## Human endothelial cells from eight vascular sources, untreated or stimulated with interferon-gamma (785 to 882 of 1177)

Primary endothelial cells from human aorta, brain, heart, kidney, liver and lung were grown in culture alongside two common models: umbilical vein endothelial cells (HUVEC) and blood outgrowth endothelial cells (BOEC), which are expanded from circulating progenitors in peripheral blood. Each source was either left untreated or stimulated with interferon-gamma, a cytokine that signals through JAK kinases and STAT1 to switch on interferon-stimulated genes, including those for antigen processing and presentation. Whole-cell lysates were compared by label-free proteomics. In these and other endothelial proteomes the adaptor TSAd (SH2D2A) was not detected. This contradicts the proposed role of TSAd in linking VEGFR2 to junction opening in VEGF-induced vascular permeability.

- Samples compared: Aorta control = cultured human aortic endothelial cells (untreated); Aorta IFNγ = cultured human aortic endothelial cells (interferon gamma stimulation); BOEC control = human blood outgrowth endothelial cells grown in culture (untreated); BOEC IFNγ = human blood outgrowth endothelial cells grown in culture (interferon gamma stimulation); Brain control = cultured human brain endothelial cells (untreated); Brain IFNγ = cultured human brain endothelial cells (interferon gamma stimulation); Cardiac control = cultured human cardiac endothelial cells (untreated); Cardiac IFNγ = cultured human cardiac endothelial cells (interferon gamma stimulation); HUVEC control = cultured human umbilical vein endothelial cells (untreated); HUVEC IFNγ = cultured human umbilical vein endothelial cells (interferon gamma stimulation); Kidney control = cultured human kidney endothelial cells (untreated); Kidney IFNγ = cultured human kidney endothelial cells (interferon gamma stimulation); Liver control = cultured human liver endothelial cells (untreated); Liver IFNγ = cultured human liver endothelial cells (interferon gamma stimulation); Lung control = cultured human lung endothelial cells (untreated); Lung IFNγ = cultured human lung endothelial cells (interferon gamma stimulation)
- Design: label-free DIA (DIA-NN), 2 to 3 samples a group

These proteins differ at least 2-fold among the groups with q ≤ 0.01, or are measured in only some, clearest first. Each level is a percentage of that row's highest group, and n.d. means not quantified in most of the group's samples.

| gene | name | Aorta control | Aorta IFNγ | BOEC control | BOEC IFNγ | Brain control | Brain IFNγ | Cardiac control | Cardiac IFNγ | HUVEC control | HUVEC IFNγ | Kidney control | Kidney IFNγ | Liver control | Liver IFNγ | Lung control | Lung IFNγ |
| --- | --- | --- | --- | --- | --- | --- | --- | --- | --- | --- | --- | --- | --- | --- | --- | --- | --- |
| PSMG3 | Proteasome assembly chaperone 3 | 81 | 77 | 52 | 47 | 62 | 65 | 78 | 74 | 86 | 100 | 54 | 44 | 59 | 83 | 56 | 47 |
| ITPR1 | Inositol 1,4,5-trisphosphate-gated calcium channel ITPR1 | 52 | 66 | 62 | 70 | 38 | 43 | 77 | 100 | 51 | 69 | 29 | 31 | 54 | 56 | 34 | 42 |
| PIEZO1 | Piezo-type mechanosensitive ion channel component 1 | 50 | 57 | 95 | 100 | 44 | 47 | 60 | 66 | 51 | 51 | 59 | 61 | 71 | 72 | 53 | 56 |
| PDP1 | [Pyruvate dehydrogenase [acetyl-transferring]]-phosphatase 1, mitochondrial | 53 | 57 | 99 | 100 | 49 | 55 | 74 | 84 | 50 | 53 | 51 | 62 | 77 | 79 | 53 | 62 |
| YWHAE | 14-3-3 protein epsilon | 59 | 58 | 66 | 42 | 57 | 70 | 92 | 83 | 92 | 100 | 53 | 47 | 59 | 95 | 54 | 50 |
| FLI1 | Friend leukemia integration 1 transcription factor | 73 | 78 | 39 | 32 | 82 | 78 | 81 | 81 | 100 | 95 | 83 | 70 | 74 | 60 | 66 | 59 |
| S100A6 | Protein S100-A6 | 62 | 64 | 73 | 76 | 63 | 71 | 66 | 54 | 38 | 42 | 100 | 95 | 75 | 83 | 75 | 71 |
| NDST1 | Bifunctional heparan sulfate N-deacetylase/N-sulfotransferase 1 | 68 | 47 | 57 | 51 | 59 | 45 | 78 | 62 | 55 | 33 | 85 | 58 | 63 | 45 | 100 | 75 |
| CELF1 | CUGBP Elav-like family member 1 | 76 | 74 | 55 | 49 | 84 | 98 | 73 | 72 | 91 | 100 | 67 | 64 | 72 | 71 | 64 | 61 |
| PLEKHA1 | Pleckstrin homology domain-containing family A member 1 | 56 | 43 | 100 | 83 | 57 | 53 | 70 | 58 | 67 | 54 | 60 | 52 | 55 | 43 | 61 | 53 |
| TRA2B | Transformer-2 protein homolog beta | 65 | 68 | 51 | 45 | 66 | 78 | 68 | 70 | 83 | 100 | 61 | 59 | 56 | 65 | 61 | 63 |
| PGRMC2 | Membrane-associated progesterone receptor component 2 | 47 | 47 | 91 | 100 | 42 | 43 | 60 | 50 | 43 | 41 | 51 | 42 | 81 | 72 | 46 | 44 |
| P4HB | Protein disulfide-isomerase | 55 | 54 | 91 | 100 | 46 | 46 | 70 | 69 | 38 | 39 | 50 | 52 | 86 | 84 | 64 | 65 |
| PLEKHM1 | Pleckstrin homology domain-containing family M member 1 | 87 | 71 | 86 | 68 | 94 | 67 | 93 | 64 | 60 | 52 | 84 | 65 | 84 | 40 | 100 | 67 |
| SCD5 | Stearoyl-CoA desaturase 5 | 76 | 55 | 63 | 50 | 46 | 34 | 100 | 76 | 51 | 38 | 55 | 38 | 50 | 44 | 62 | 44 |
| CDC123 | Translation initiation factor eIF2 assembly protein | 80 | 77 | 63 | 63 | 100 | 84 | 71 | 65 | 49 | 49 | 80 | 79 | 56 | 56 | 79 | 77 |
| TPK1 | Thiamine pyrophosphokinase 1 | 62 | 52 | 92 | 100 | 63 | 64 | 80 | 76 | 34 | 39 | 62 | 67 | 57 | 58 | 58 | 65 |
| LHFPL2 | LHFPL tetraspan subfamily member 2 protein | 70 | 52 | 68 | 68 | 54 | 39 | 91 | 87 | 59 | 45 | 90 | 55 | 100 | 75 | 78 | 67 |
| NR3C1 | Glucocorticoid receptor | 78 | 99 | 43 | 36 | 56 | 75 | 48 | 65 | 74 | 100 | 40 | 68 | 62 | 78 | 34 | 70 |
| ATP1B1 | Sodium/potassium-transporting ATPase subunit beta-1 | 53 | 80 | 79 | 79 | 73 | 100 | 51 | 71 | 33 | 41 | 54 | 80 | 33 | 58 | 34 | 54 |
| MORC3 | MORC family CW-type zinc finger protein 3 | 63 | 94 | 47 | 68 | 78 | 96 | 55 | 79 | 72 | 100 | 63 | 86 | 52 | 77 | 58 | 88 |
| BIN1 | Myc box-dependent-interacting protein 1 | 80 | 82 | 45 | 41 | 89 | 94 | 55 | 53 | 57 | 57 | 100 | 98 | 57 | 60 | 97 | 93 |
| LAMC1 | Laminin subunit gamma-1 | 53 | 51 | 100 | 80 | 39 | 37 | 63 | 50 | 48 | 33 | 43 | 39 | 71 | 54 | 49 | 44 |
| SMU1 | WD40 repeat-containing protein SMU1 | 68 | 73 | 56 | 43 | 72 | 74 | 68 | 71 | 94 | 100 | 61 | 55 | 60 | 73 | 59 | 57 |
| WDR3 | WD repeat-containing protein 3 | 78 | 78 | 50 | 42 | 87 | 89 | 76 | 68 | 100 | 98 | 69 | 53 | 67 | 63 | 75 | 55 |
| TMEM43 | Transmembrane protein 43 | 38 | 40 | 98 | 100 | 46 | 50 | 66 | 68 | 53 | 56 | 53 | 52 | 69 | 74 | 38 | 44 |
| PDE6D | Retinal rod rhodopsin-sensitive cGMP 3',5'-cyclic phosphodiesterase subunit delta | 69 | 80 | 56 | 49 | 59 | 69 | 75 | 94 | 70 | 79 | 44 | 45 | 62 | 100 | 54 | 52 |
| ITPKB | Inositol-trisphosphate 3-kinase B | 45 | 31 | 59 | 36 | 47 | 30 | 100 | 77 | 47 | 34 | 54 | 34 | 42 | 31 | 65 | 42 |
| SVIL | Supervillin | 51 | 39 | 66 | 55 | 65 | 52 | 43 | 36 | 71 | 56 | 68 | 55 | 77 | 64 | 100 | 71 |
| TCN2 | Transcobalamin-2 | 83 | 74 | 37 | 33 | 100 | 88 | 58 | 45 | 67 | 70 | 83 | 68 | 47 | 37 | 97 | 51 |
| TMUB2 | Transmembrane and ubiquitin-like domain-containing protein 2 | 50 | 61 | 62 | 100 | 35 | 61 | 47 | 79 | 46 | 58 | 48 | 64 | 53 | 63 | 49 | 81 |
| CDR2L | Cerebellar degeneration-related protein 2-like | 68 | 51 | 94 | 85 | 65 | 40 | 83 | 63 | 56 | 37 | 67 | 49 | 76 | 64 | 100 | 83 |
| STK3 | Serine/threonine-protein kinase 3 | 59 | 90 | 59 | 77 | 53 | 64 | 70 | 86 | 56 | 91 | 40 | 76 | 100 | 96 | 60 | 72 |
| BCCIP | BRCA2 and CDKN1A-interacting protein | 81 | 74 | 42 | 39 | 100 | 90 | 61 | 50 | 84 | 71 | 74 | 72 | 57 | 55 | 74 | 61 |
| EXTL3 | Exostosin-like 3 | 85 | 63 | 56 | 46 | 90 | 69 | 100 | 97 | 91 | 81 | 78 | 68 | 85 | 87 | 97 | 90 |
| GPRIN1 | G protein-regulated inducer of neurite outgrowth 1 | 49 | 43 | 96 | 100 | 47 | 44 | 82 | 68 | 45 | 45 | 67 | 66 | 65 | 54 | 67 | 61 |
| PRKAG1 | 5'-AMP-activated protein kinase subunit gamma-1 | 57 | 55 | 58 | 48 | 47 | 53 | 95 | 100 | 76 | 73 | 45 | 32 | 60 | 95 | 52 | 44 |
| CDK6 | Cyclin-dependent kinase 6 | 39 | 42 | 100 | 96 | 39 | 42 | 78 | 89 | 66 | 69 | 39 | 48 | 53 | 63 | 44 | 44 |
| CEP43 | Centrosomal protein 43 | 94 | 92 | 42 | 47 | 100 | 99 | 76 | 56 | 86 | 67 | 94 | 86 | 75 | 68 | 87 | 88 |
| SGCB | Beta-sarcoglycan | 44 | 83 | 42 | 44 | 39 | 76 | 53 | 87 | 31 | 52 | 45 | 100 | 42 | 53 | 34 | 99 |
| TMEM168 | Transmembrane protein 168 | 80 | 84 | 67 | 55 | 77 | 63 | 98 | 91 | 100 | 88 | 51 | 37 | 77 | 81 | 57 | 65 |
| FES | Tyrosine-protein kinase Fes/Fps | 42 | 72 | 60 | 83 | 53 | 86 | 48 | 71 | 55 | 80 | 64 | 81 | 47 | 54 | 62 | 100 |
| TCTN3 | Tectonic-3 | 65 | 41 | 100 | 80 | 74 | 46 | 70 | 59 | 69 | 40 | 73 | 56 | 71 | 54 | 82 | 47 |
| DERL1 | Derlin-1 | 49 | 61 | 92 | 100 | 58 | 59 | 58 | 65 | 46 | 49 | 69 | 68 | 79 | 78 | 56 | 66 |
| TMEM35B | Transmembrane protein 35B | 44 | 55 | 89 | 100 | 32 | 46 | 77 | 84 | 70 | 85 | 65 | 74 | 63 | 96 | 45 | 44 |
| SLC33A1 | Acetyl-coenzyme A transporter 1 | 53 | 52 | 92 | 100 | 48 | 47 | 68 | 67 | 43 | 43 | 58 | 56 | 76 | 68 | 50 | 55 |
| PCBP4 | Poly(rC)-binding protein 4 | 79 | 47 | 100 | 57 | 50 | 30 | 96 | 61 | 62 | 49 | 60 | 51 | 60 | 41 | 59 | 50 |
| ATP11B | Phospholipid-transporting ATPase IF | 60 | 76 | 53 | 53 | 61 | 66 | 53 | 57 | 60 | 80 | 35 | 46 | 75 | 100 | 53 | 46 |
| CNN3 | Calponin-3 | 39 | 45 | 70 | 75 | 33 | 40 | 77 | 96 | 53 | 63 | 39 | 39 | 77 | 100 | 33 | 36 |
| MSH6 | DNA mismatch repair protein Msh6 | 72 | 67 | 45 | 44 | 100 | 88 | 44 | 44 | 94 | 87 | 81 | 78 | 39 | 37 | 64 | 60 |
| LIMS3/LIMS4 | LIM and senescent cell antigen-like-containing domain protein 3 | 42 | 37 | 100 | 72 | 40 | 43 | 61 | 65 | 49 | 59 | 51 | 52 | 67 | 59 | 59 | 67 |
| CYLD | Ubiquitin carboxyl-terminal hydrolase CYLD | 51 | 79 | 46 | 70 | 49 | 73 | 60 | 100 | 42 | 66 | 41 | 94 | 58 | 91 | 51 | 92 |
| AHR | Aryl hydrocarbon receptor | 71 | 92 | 36 | 45 | 59 | 73 | 55 | 80 | 58 | 83 | 52 | 70 | 72 | 100 | 60 | 81 |
| PRPS2/PRPS1 | Ribose-phosphate pyrophosphokinase 2 | 79 | 69 | 52 | 42 | 71 | 78 | 75 | 79 | 94 | 100 | 54 | 51 | 63 | 71 | 58 | 57 |
| FHL2 | Four and a half LIM domains protein 2 | 42 | 35 | 99 | 100 | 57 | 50 | 63 | 62 | 59 | 63 | 50 | 54 | 46 | 37 | 60 | 62 |
| GLIPR2 | Golgi-associated plant pathogenesis-related protein 1 | 72 | 58 | 77 | 75 | 53 | 50 | 100 | 66 | 33 | 31 | 61 | 50 | 85 | 82 | 70 | 66 |
| INO80 | Chromatin-remodeling ATPase INO80 | 76 | 85 | 39 | 56 | 85 | 77 | 54 | 71 | 82 | 95 | 77 | 100 | 60 | 64 | 71 | 86 |
| ABHD6 | Monoacylglycerol lipase ABHD6 | 38 | 36 | 94 | 100 | 36 | 34 | 75 | 63 | 51 | 47 | 45 | 39 | 74 | 60 | 43 | 53 |
| GJA1 | Gap junction alpha-1 protein | 77 | 40 | 100 | 97 | 79 | 46 | 55 | 45 | 75 | 34 | 77 | 46 | 84 | 53 | 87 | 47 |
| RGS17 | Regulator of G-protein signaling 17 | 57 | 100 | n.d. | n.d. | 50 | 57 | 49 | 52 | 34 | 48 | 48 | 81 | 66 | 80 | 89 | 97 |
| TECPR1 | Tectonin beta-propeller repeat-containing protein 1 | 81 | 80 | 53 | 45 | 84 | 91 | 90 | 93 | 86 | 82 | 100 | 97 | 71 | 66 | 92 | 89 |
| SOAT1 | Sterol O-acyltransferase 1 | 43 | 76 | 48 | 77 | 67 | 100 | 42 | 69 | 36 | 56 | 58 | 96 | 42 | 68 | 48 | 79 |
| ORC5 | Origin recognition complex subunit 5 | 68 | 77 | 39 | 40 | 71 | 100 | 65 | 67 | 90 | 99 | 71 | 61 | 47 | 49 | 71 | 57 |
| RFC3 | Replication factor C subunit 3 | 82 | 86 | 38 | 46 | 100 | 99 | 58 | 56 | 85 | 84 | 78 | 83 | 47 | 56 | 59 | 67 |
| PPDPF | Pancreatic progenitor cell differentiation and proliferation factor | 78 | 53 | 87 | 50 | 58 | 38 | 100 | 50 | 66 | 52 | 76 | 42 | 68 | 47 | 90 | 44 |
| MEGF6 | Multiple epidermal growth factor-like domains protein 6 | 44 | 36 | 80 | 96 | 40 | 38 | 75 | 51 | 100 | 83 | 50 | 36 | 71 | 35 | 45 | 50 |
| ATXN1 | Ataxin-1 | 73 | 99 | 57 | 52 | 65 | 69 | 46 | 85 | 59 | 69 | 70 | 90 | 65 | 72 | 67 | 100 |
| KIAA0930 | Uncharacterized protein KIAA0930 | 37 | 46 | 84 | 100 | 36 | 43 | 92 | 79 | 47 | 41 | 48 | 51 | 74 | 96 | 57 | 78 |
| DCUN1D5 | DCN1-like protein 5 | 90 | 98 | 45 | 48 | 100 | 99 | 59 | 60 | 80 | 96 | 73 | 69 | 49 | 58 | 76 | 69 |
| MICOS10 | MICOS complex subunit MIC10 | 64 | 59 | 100 | 95 | 63 | 57 | 67 | 65 | 58 | 49 | 63 | 61 | 68 | 61 | 74 | 73 |
| MYH9 | Myosin-9 | 48 | 47 | 100 | 90 | 44 | 43 | 65 | 67 | 47 | 47 | 48 | 52 | 66 | 71 | 51 | 55 |
| ARHGEF28 | Rho guanine nucleotide exchange factor 28 | 51 | 48 | 100 | 91 | 55 | 50 | 78 | 76 | 52 | 51 | 51 | 50 | 42 | 41 | 50 | 50 |
| LRIG1 | Leucine-rich repeats and immunoglobulin-like domains protein 1 | 62 | 44 | 70 | 32 | 77 | 44 | 66 | 50 | 100 | 64 | 84 | 48 | 57 | 47 | 71 | 53 |
| LRWD1 | Leucine-rich repeat and WD repeat-containing protein 1 | 85 | 77 | 46 | 41 | 100 | 77 | 53 | 55 | 81 | 88 | 66 | 76 | 50 | 50 | 67 | 64 |
| POT1 | Protection of telomeres protein 1 | 85 | 91 | 42 | 42 | 95 | 81 | 65 | 68 | 100 | 87 | 79 | 76 | 53 | 51 | 80 | 65 |
| LMF2 | Lipase maturation factor 2 | 52 | 61 | 92 | 100 | 47 | 55 | 71 | 73 | 57 | 60 | 56 | 54 | 77 | 77 | 53 | 58 |
| ACVR1B | Activin receptor type-1B | 74 | 89 | n.d. | n.d. | 69 | 71 | 43 | 58 | 70 | 100 | 39 | 52 | 50 | 95 | 38 | 61 |
| SEL1L | Protein sel-1 homolog 1 | 45 | 55 | 100 | 96 | 51 | 51 | 75 | 72 | 57 | 57 | 64 | 58 | 95 | 84 | 59 | 65 |
| WSCD1 | Sialate:O-sulfotransferase 1 | 59 | 51 | 78 | 75 | 53 | 54 | 70 | 64 | 84 | 100 | 41 | 39 | 47 | 34 | 45 | 40 |
| H1-10 | Histone H1.10 | 45 | 55 | 34 | 38 | 46 | 61 | 36 | 45 | 88 | 100 | 43 | 55 | 33 | 47 | 47 | 59 |
| STARD13 | StAR-related lipid transfer protein 13 | 71 | 69 | 93 | 100 | 77 | 74 | 76 | 78 | 46 | 43 | 59 | 69 | 68 | 67 | 66 | 65 |
| GPAT4 | Glycerol-3-phosphate acyltransferase 4 | 61 | 45 | 100 | 72 | 80 | 52 | 73 | 54 | 58 | 40 | 86 | 67 | 81 | 64 | 95 | 79 |
| CD47 | Leukocyte surface antigen CD47 | 42 | 68 | 50 | 91 | 47 | 78 | 53 | 93 | 45 | 70 | 46 | 76 | 57 | 100 | 45 | 71 |
| BCAR1 | Breast cancer anti-estrogen resistance protein 1 | 64 | 54 | 100 | 80 | 75 | 66 | 62 | 59 | 58 | 40 | 83 | 75 | 81 | 57 | 95 | 85 |
| SAAL1 | Protein SAAL1 | 85 | 90 | 47 | 33 | 100 | 82 | 56 | 56 | 85 | 82 | 81 | 92 | 44 | 50 | 92 | 77 |
| EMG1 | Ribosomal RNA small subunit methyltransferase NEP1 | 82 | 79 | 48 | 40 | 97 | 82 | 64 | 70 | 100 | 86 | 65 | 50 | 64 | 55 | 76 | 55 |
| TMEM59 | Transmembrane protein 59 | 58 | 83 | 67 | 100 | 58 | 63 | 51 | 60 | 54 | 64 | 50 | 64 | 73 | 87 | 57 | 76 |
| TRO/MAGED2 | Trophinin | 58 | 41 | 100 | 84 | 67 | 49 | 79 | 67 | 71 | 52 | 63 | 53 | 62 | 72 | 62 | 62 |
| RSBN1L | Lysine-specific demethylase RSBN1L | 100 | 89 | 34 | 67 | 81 | 99 | 57 | 59 | 99 | 94 | 78 | 100 | 58 | 64 | 53 | 79 |
| NMRAL1 | NmrA-like family domain-containing protein 1 | 36 | 37 | 80 | 85 | 57 | 58 | 74 | 81 | 84 | 86 | 69 | 71 | 69 | 70 | 86 | 100 |
| TSPAN9 | Tetraspanin-9 | 50 | 45 | 100 | 76 | 47 | 36 | 71 | 58 | 54 | 47 | 42 | 38 | 91 | 71 | 56 | 47 |
| PBX2 | Pre-B-cell leukemia transcription factor 2 | 79 | 92 | 48 | 36 | 77 | 78 | 73 | 63 | 85 | 100 | 80 | 65 | 96 | 84 | 69 | 70 |
| ATP5MJ | ATP synthase F(0) complex subunit j, mitochondrial | 79 | 76 | 80 | 73 | 88 | 80 | 80 | 81 | 45 | 46 | 100 | 99 | 100 | 90 | 87 | 79 |
| REEP5 | Receptor expression-enhancing protein 5 | 60 | 62 | 89 | 100 | 51 | 58 | 71 | 75 | 43 | 47 | 63 | 73 | 75 | 86 | 64 | 75 |
| SUPT16H | FACT complex subunit SPT16 | 80 | 81 | 47 | 45 | 94 | 94 | 55 | 62 | 100 | 100 | 74 | 76 | 53 | 55 | 72 | 70 |
| SLC39A14 | Metal cation symporter ZIP14 | 87 | 63 | 86 | 47 | 100 | 73 | 100 | 53 | 55 | 35 | 66 | 51 | 80 | 75 | 59 | 41 |
| RFC5 | Replication factor C subunit 5 | 87 | 87 | 40 | 42 | 96 | 97 | 60 | 62 | 100 | 92 | 71 | 70 | 56 | 60 | 60 | 65 |
| STARD7 | StAR-related lipid transfer protein 7, mitochondrial | 55 | 85 | 52 | 85 | 54 | 81 | 46 | 86 | 49 | 88 | 63 | 97 | 67 | 100 | 58 | 92 |